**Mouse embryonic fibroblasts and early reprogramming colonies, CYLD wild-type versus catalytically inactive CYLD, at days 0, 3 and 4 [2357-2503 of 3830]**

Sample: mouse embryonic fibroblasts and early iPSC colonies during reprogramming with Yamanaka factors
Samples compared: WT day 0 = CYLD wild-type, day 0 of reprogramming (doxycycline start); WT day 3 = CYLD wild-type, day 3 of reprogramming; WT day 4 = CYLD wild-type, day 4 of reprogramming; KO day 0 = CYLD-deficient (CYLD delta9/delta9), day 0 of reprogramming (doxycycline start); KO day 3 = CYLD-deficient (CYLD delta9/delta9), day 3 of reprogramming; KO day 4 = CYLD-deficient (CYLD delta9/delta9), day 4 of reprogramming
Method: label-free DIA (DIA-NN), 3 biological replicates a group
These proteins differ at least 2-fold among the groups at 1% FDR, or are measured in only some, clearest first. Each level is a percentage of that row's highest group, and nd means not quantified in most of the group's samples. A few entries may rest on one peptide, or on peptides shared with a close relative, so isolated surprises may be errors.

| gene | protein name | WT day 0 | WT day 3 | WT day 4 | KO day 0 | KO day 3 | KO day 4 |
| --- | --- | --- | --- | --- | --- | --- | --- |
| Them6 | Protein THEM6 | nd | 80 | 80 | 34 | 100 | 100 |
| Man2c1 | Alpha-mannosidase 2C1 | 100 | 75 | 67 | nd | 37 | 39 |
| Tpst2 | Protein-tyrosine sulfotransferase 2 | 46 | 53 | 55 | 63 | 100 | 84 |
| Rpp38 | Ribonuclease P protein subunit p38 | nd | 96 | 88 | 39 | 94 | 100 |
| Aurka | Aurora kinase A | 59 | 82 | 58 | 37 | 82 | 100 |
| Cks1b | Cyclin-dependent kinases regulatory subunit 1 | 70 | 93 | 100 | 27 | 30 | 43 |
| Ogt | UDP-N-acetylglucosamine--peptide N-acetylglucosaminyltransferase 110 kDa subunit | 49 | 94 | 100 | 57 | 78 | 84 |
| Osbpl11 | Oxysterol-binding protein-related protein 11 | 68 | 100 | 96 | 49 | 80 | 79 |
| Mrps14 | Small ribosomal subunit protein uS14m | 32 | 85 | 70 | 59 | 100 | 93 |
| Znf326 | DBIRD complex subunit ZNF326 | 76 | 41 | 44 | 100 | 74 | 75 |
| Mettl1 | tRNA (guanine-N(7)-)-methyltransferase | 36 | 100 | 83 | 63 | 49 | 66 |
| Usp28 | Ubiquitin carboxyl-terminal hydrolase 28 | 40 | 100 | 100 | nd | 74 | 77 |
| Tab2 | TGF-beta-activated kinase 1 and MAP3K7-binding protein 2 | 100 | 52 | 67 | 50 | 37 | 41 |
| Ywhab | 14-3-3 protein beta/alpha | 41 | 81 | 100 | 43 | 48 | 39 |
| Mcfd2 | Multiple coagulation factor deficiency protein 2 homolog | 75 | 42 | 45 | 100 | 98 | 87 |
| Nop53 | Ribosome biogenesis protein NOP53 | 40 | 73 | 49 | 56 | 83 | 100 |
| Gstt3 | Glutathione S-transferase theta-3 | nd | 100 | 99 | nd | 48 | 39 |
| Lgals3bp | Galectin-3-binding protein | 22 | nd | nd | 100 | 89 | 31 |
| Vcpkmt | Protein N-lysine methyltransferase METTL21D | 36 | 94 | 100 | nd | 36 | 39 |
| Tbl1x | F-box-like/WD repeat-containing protein TBL1X | 100 | 56 | 66 | 82 | 54 | 46 |
| Arcn1 | Coatomer subunit delta | 70 | 91 | 100 | 47 | 54 | 45 |
| Tsr3 | 18S rRNA aminocarboxypropyltransferase | 85 | 84 | 100 | nd | 30 | 31 |
| Usp8 | Ubiquitin carboxyl-terminal hydrolase 8 | 70 | 100 | 99 | 51 | 52 | 45 |
| Nudt9 | ADP-ribose pyrophosphatase, mitochondrial | 55 | 100 | 96 | 40 | 49 | 54 |
| Ccdc174 | Coiled-coil domain-containing protein 174 | 60 | 94 | 100 | 39 | 37 | 35 |
| Aaas | Aladin | 47 | 55 | 52 | 67 | 94 | 100 |
| Tmx1 | Thioredoxin-related transmembrane protein 1 | 94 | 36 | 48 | 100 | 67 | 70 |
| Mtch2 | Mitochondrial carrier homolog 2 | 40 | 43 | 42 | 69 | 100 | 85 |
| Dennd4c | DENN domain-containing protein 4C | 80 | 100 | 100 | 44 | 73 | 68 |
| Ruvbl2 | RuvB-like 2 | 47 | 90 | 87 | 54 | 85 | 100 |
| Tinagl1 | Tubulointerstitial nephritis antigen-like | 77 | 24 | 29 | 100 | 95 | 69 |
| Rpap1 | RNA polymerase II-associated protein 1 | nd | 92 | 100 | nd | 39 | 42 |
| Sec14l1 | SEC14-like protein 1 | 53 | 100 | 81 | 39 | 41 | 55 |
| Exosc1 | Exosome complex component CSL4 | 46 | 73 | 69 | 65 | 93 | 100 |
| Setd6 | N-lysine methyltransferase SETD6 | 30 | 100 | 85 | nd | 47 | 47 |
| Gpx8 | Probable glutathione peroxidase 8 | 100 | 31 | 31 | 62 | 45 | 43 |
| Cyp4f16 | Cytochrome P450, family 4, subfamily f, polypeptide 37 | 32 | 65 | 100 | 58 | 48 | 45 |
| Ahctf1 | Protein ELYS | 50 | 60 | 53 | 74 | 81 | 100 |
| Acads | Short-chain specific acyl-CoA dehydrogenase, mitochondrial | 41 | 52 | 51 | 88 | 100 | 91 |
| Rnf25 | E3 ubiquitin-protein ligase RNF25 | 58 | 92 | 100 | 37 | 69 | 47 |
| Ruvbl1 | RuvB-like 1 | 50 | 81 | 82 | 57 | 84 | 100 |
| Saraf | Store-operated calcium entry-associated regulatory factor | 97 | 27 | 41 | 100 | 73 | 69 |
| Bak1 | Bcl-2 homologous antagonist/killer | 42 | 37 | 53 | 100 | 99 | 85 |
| Heg1 | Protein HEG homolog 1 | 66 | 52 | 32 | 99 | 100 | 74 |
| Rsu1 | Ras suppressor protein 1 | 100 | 61 | 72 | 52 | 58 | 38 |
| Rai1 | Retinoic acid-induced protein 1 | 86 | 49 | 40 | 100 | 40 | 67 |
| Sox18 | Transcription factor SOX-18 | nd | 85 | 96 | 40 | 70 | 100 |
| Dhrs11 | Dehydrogenase/reductase SDR family member 11 | nd | 90 | 100 | nd | 49 | 41 |
| Letm1 | Mitochondrial proton/calcium exchanger protein | 42 | 69 | 69 | 78 | 90 | 100 |
| Dera | Deoxyribose-phosphate aldolase | 100 | 70 | 77 | 38 | 30 | 49 |
| Pdcd5 | Programmed cell death protein 5 | 81 | 100 | 64 | 26 | 61 | 53 |
| Wdr48 | WD repeat-containing protein 48 | 45 | 96 | 100 | 62 | 84 | 89 |
| Polr3c | DNA-directed RNA polymerase III subunit RPC3 | 50 | 94 | 100 | 46 | 80 | 91 |
| Ldhb | L-lactate dehydrogenase B chain | 36 | 61 | 100 | 35 | 46 | 40 |
| Pdcd2l | Programmed cell death protein 2-like | 100 | 75 | 72 | 37 | 33 | 52 |
| Wasl | Actin nucleation-promoting factor WASL | 69 | 99 | 100 | 39 | 43 | 50 |
| Tex30 | Testis-expressed protein 30 | 42 | 100 | 84 | nd | 63 | 73 |
| Tssc4 | U5 small nuclear ribonucleoprotein TSSC4 | 79 | 100 | 98 | 58 | 44 | 50 |
| Gk | Glycerol kinase | 86 | 43 | 43 | 100 | 72 | 89 |
| Znf516 | Zinc finger protein 516 | 45 | 75 | 61 | 38 | 80 | 100 |
| Fastkd2 | FAST kinase domain-containing protein 2, mitochondrial | 39 | 63 | 61 | 78 | 84 | 100 |
| Kctd5 | BTB/POZ domain-containing protein KCTD5 | 100 | 94 | 92 | 36 | 72 | 78 |
| Dgke | Diacylglycerol kinase epsilon | 57 | 47 | 37 | 100 | 76 | 91 |
| Acsf2 | Medium-chain acyl-CoA ligase ACSF2, mitochondrial | 61 | 37 | 52 | 100 | 94 | 72 |
| Armcx5 | Armadillo repeat-containing X-linked protein 5 | 65 | 100 | 99 | 40 | 45 | 40 |
| Ndufv3 | NADH dehydrogenase [ubiquinone] flavoprotein 3, mitochondrial | 100 | 57 | 36 | 95 | 66 | 55 |
| Lman1 | Protein ERGIC-53 | 75 | 40 | 46 | 100 | 78 | 66 |
| Cd40 | Tumor necrosis factor receptor superfamily member 5 | nd | 29 | 32 | 28 | 100 | 59 |
| Nfkbib | NF-kappa-B inhibitor beta | 100 | 81 | 71 | nd | 34 | 44 |
| Naca | Nascent polypeptide-associated complex subunit alpha, muscle-specific form | 58 | 81 | 100 | 41 | 48 | 46 |
| Hacd2 | Very-long-chain (3R)-3-hydroxyacyl-CoA dehydratase 2 | 44 | 42 | 40 | 69 | 100 | 81 |
| Nsd2 | Histone-lysine N-methyltransferase NSD2 | 63 | 59 | 47 | 85 | 77 | 100 |
| Ndufb11 | NADH dehydrogenase [ubiquinone] 1 beta subcomplex subunit 11, mitochondrial | 85 | 37 | 41 | 100 | 66 | 66 |
| Ganab | Neutral alpha-glucosidase AB | 62 | 44 | 45 | 100 | 73 | 65 |
| Pmpcb | Mitochondrial-processing peptidase subunit beta | 41 | 57 | 60 | 77 | 99 | 100 |
| Utp14b | U3 small nucleolar RNA-associated protein 14 homolog B | 35 | 69 | 64 | 38 | 67 | 100 |
| Wipf1 | WAS/WASL-interacting protein family member 1 | 100 | 82 | 55 | 23 | 40 | nd |
| Get4 | Golgi to ER traffic protein 4 homolog | 79 | 86 | 100 | 44 | 69 | 63 |
| Sirt1 | NAD-dependent protein deacetylase sirtuin-1 | 82 | 100 | 94 | 41 | 26 | 45 |
| Mtx2 | Metaxin-2 | 48 | 59 | 54 | 85 | 98 | 100 |
| Psmb7 | Proteasome subunit beta type-7 | 63 | 94 | 100 | 52 | 58 | 46 |
| Srsf1 | Serine/arginine-rich splicing factor 1 | 48 | 67 | 67 | 100 | 92 | 96 |
| Cdc42bpa | Serine/threonine-protein kinase MRCK alpha | 100 | 58 | 71 | 80 | 49 | 45 |
| Rftn1 | Raftlin | 72 | 43 | 38 | 100 | 63 | 65 |
| Plod1 | Procollagen-lysine,2-oxoglutarate 5-dioxygenase 1 | 62 | 41 | 43 | 100 | 89 | 68 |
| Utp3 | Something about silencing protein 10 | 47 | 65 | 68 | 57 | 83 | 100 |
| Snrnp27 | U4/U6.U5 small nuclear ribonucleoprotein 27 kDa protein | 87 | 34 | 38 | 100 | 54 | 44 |
| Prorp | Mitochondrial ribonuclease P catalytic subunit | 40 | 56 | 55 | 53 | 90 | 100 |
| Tmem9/Tmem9b | Proton-transporting V-type ATPase complex assembly regulator TMEM9 | 40 | 41 | 41 | 100 | 66 | 61 |
| Gla | Alpha-galactosidase A | 37 | 40 | 42 | 93 | 100 | 74 |
| Ehd3/Ehd1 | EH domain-containing protein 3 | 84 | 91 | 100 | 46 | 57 | 53 |
| Polr2m | DNA-directed RNA polymerase II subunit GRINL1A | 79 | 95 | 100 | 46 | 43 | 47 |
| Ifngr1 | Interferon gamma receptor 1 | 75 | 33 | 26 | 100 | 50 | 31 |
| Junb | Transcription factor JunB | 60 | 44 | 55 | 100 | 62 | 55 |
| Mgat2 | Alpha-1,6-mannosyl-glycoprotein 2-beta-N-acetylglucosaminyltransferase | 100 | 40 | 40 | 85 | 70 | 65 |
| Plxnb2 | Plexin-B2 | 54 | 45 | 51 | 100 | 77 | 70 |
| Tusc3/Magt1 | Dolichyl-diphosphooligosaccharide--protein glycosyltransferase subunit TUSC3 | 100 | 35 | 45 | 83 | 72 | 71 |
| Zfyve16 | Zinc finger FYVE domain-containing protein 16 | 53 | 70 | 100 | 28 | 74 | 62 |
| Zbtb8os | Protein archease | 68 | 70 | 100 | nd | 35 | nd |
| Nle1 | Notchless protein homolog 1 | 30 | 84 | 72 | 53 | 100 | 92 |
| Cavin1 | Caveolae-associated protein 1 | 94 | 52 | 43 | 100 | 55 | 47 |
| Papola | Poly(A) polymerase alpha | 84 | 92 | 100 | 41 | 56 | 56 |
| Manba | Beta-mannosidase | 55 | 26 | 49 | 98 | 100 | 68 |
| Nepro | Nucleolus and neural progenitor protein | 47 | 62 | 54 | 54 | 89 | 100 |
| Arhgef25 | Rho guanine nucleotide exchange factor 25 | 100 | 60 | 68 | 51 | 42 | 33 |
| Ube2a | Ubiquitin-conjugating enzyme E2 A | 73 | 84 | 100 | 39 | 44 | 38 |
| Mlec | Malectin | 55 | 38 | 49 | 94 | 100 | 80 |
| Rab2b | Ras-related protein Rab-2B | 37 | 42 | 38 | 100 | 76 | 57 |
| Hm13 | Signal peptide peptidase | 100 | 24 | 46 | 84 | 70 | 61 |
| Ctu1 | Cytoplasmic tRNA 2-thiolation protein 1 | 62 | 100 | 85 | 45 | 43 | 41 |
| Rps6kb2 | Ribosomal protein S6 kinase beta-2 | 57 | 80 | 100 | 43 | 49 | 51 |
| Mrps27 | Small ribosomal subunit protein mS27 | 43 | 50 | 58 | 70 | 96 | 100 |
| Fkbp10 | Peptidyl-prolyl cis-trans isomerase FKBP10 | 65 | 41 | 42 | 100 | 76 | 60 |
| Snx15 | Sorting nexin-15 | 79 | 100 | 93 | 51 | 34 | 87 |
| Caap1 | Caspase activity and apoptosis inhibitor 1 | 70 | 42 | 37 | 87 | 78 | 100 |
| Spcs2 | Signal peptidase complex subunit 2 | 53 | 50 | 53 | 100 | 82 | 80 |
| Fbl | rRNA 2'-O-methyltransferase fibrillarin | 48 | 54 | 50 | 66 | 75 | 100 |
| Lasp1 | LIM and SH3 domain protein 1 | 100 | 35 | 43 | 49 | 38 | 27 |
| Abcc4 | ATP-binding cassette sub-family C member 4 | nd | 62 | 75 | 49 | 84 | 100 |
| Pdzrn3 | E3 ubiquitin-protein ligase PDZRN3 | 100 | 44 | 40 | 50 | 39 | 32 |
| Chst12 | Carbohydrate sulfotransferase 12 | 71 | 49 | 32 | 100 | 59 | 60 |
| Dnajc1 | DnaJ homolog subfamily C member 1 | 65 | 42 | 48 | 100 | 68 | 74 |
| Bcl2l13 | Bcl-2-like protein 13 | 55 | 49 | 58 | 100 | 92 | 97 |
| Sppl2a | Signal peptide peptidase-like 2A | 50 | 45 | 46 | 100 | 82 | 79 |
| Alg13 | UDP-N-acetylglucosamine transferase subunit ALG13 | 100 | 35 | 26 | 40 | nd | 42 |
| Stau2 | Double-stranded RNA-binding protein Staufen homolog 2 | 100 | 56 | 55 | 51 | 30 | 43 |
| Xab2 | Pre-mRNA-splicing factor SYF1 | 46 | 70 | 63 | 73 | 82 | 100 |
| Prrc1 | Protein PRRC1 | 100 | 50 | 72 | 68 | 64 | 41 |
| Atp5f1b | ATP synthase F(1) complex catalytic subunit beta, mitochondrial | 43 | 51 | 54 | 76 | 100 | 100 |
| Fosl1 | Fos-related antigen 1 | 78 | 37 | 46 | 100 | 45 | 59 |
| Mecr | Enoyl-[acyl-carrier-protein] reductase, mitochondrial | 44 | 58 | 55 | 71 | 100 | 95 |
| Ccdc51 | Mitochondrial potassium channel | 42 | 50 | 55 | 54 | 82 | 100 |
| B4gat1 | Beta-1,4-glucuronyltransferase 1 | nd | 42 | 27 | 63 | 100 | 88 |
| Q9CQ90 | Uncharacterized protein C9orf85 homolog | 55 | 97 | 100 | 30 | 38 | 58 |
| Zyg11b | Protein zyg-11 homolog B | nd | 100 | 64 | 21 | 38 | 37 |
| Srgap2 | SLIT-ROBO Rho GTPase-activating protein 2 | 59 | 94 | 100 | 46 | 69 | 69 |
| Znf106 | Zinc finger protein 106 | 54 | 53 | 43 | 46 | 83 | 100 |
| Glmn | Glomulin | 77 | 89 | 100 | 25 | 45 | 30 |
| Aak1 | AP2-associated protein kinase 1 | 100 | 73 | 79 | 61 | 48 | 48 |
| P2rx4 | P2X purinoceptor 4 | 48 | 37 | 51 | 100 | 92 | 54 |
| Prr12 | Proline-rich protein 12 | 91 | 50 | 41 | 100 | 34 | 48 |
| Prkg1 | cGMP-dependent protein kinase 1 | 100 | 30 | 53 | nd | 30 | nd |
| Chek1 | Serine/threonine-protein kinase Chk1 | 88 | 100 | 54 | nd | 28 | 37 |
| Cyp20a1 | Cytochrome P450 20A1 | 71 | 48 | 43 | 100 | 67 | 61 |
| Atad5 | ATPase family AAA domain-containing protein 5 | 95 | 59 | 34 | 73 | 91 | 100 |
| Rap1b | Ras-related protein Rap-1b | 47 | 48 | 53 | 100 | 79 | 77 |
| Erh | Enhancer of rudimentary homolog | 26 | 60 | 34 | 58 | 100 | 82 |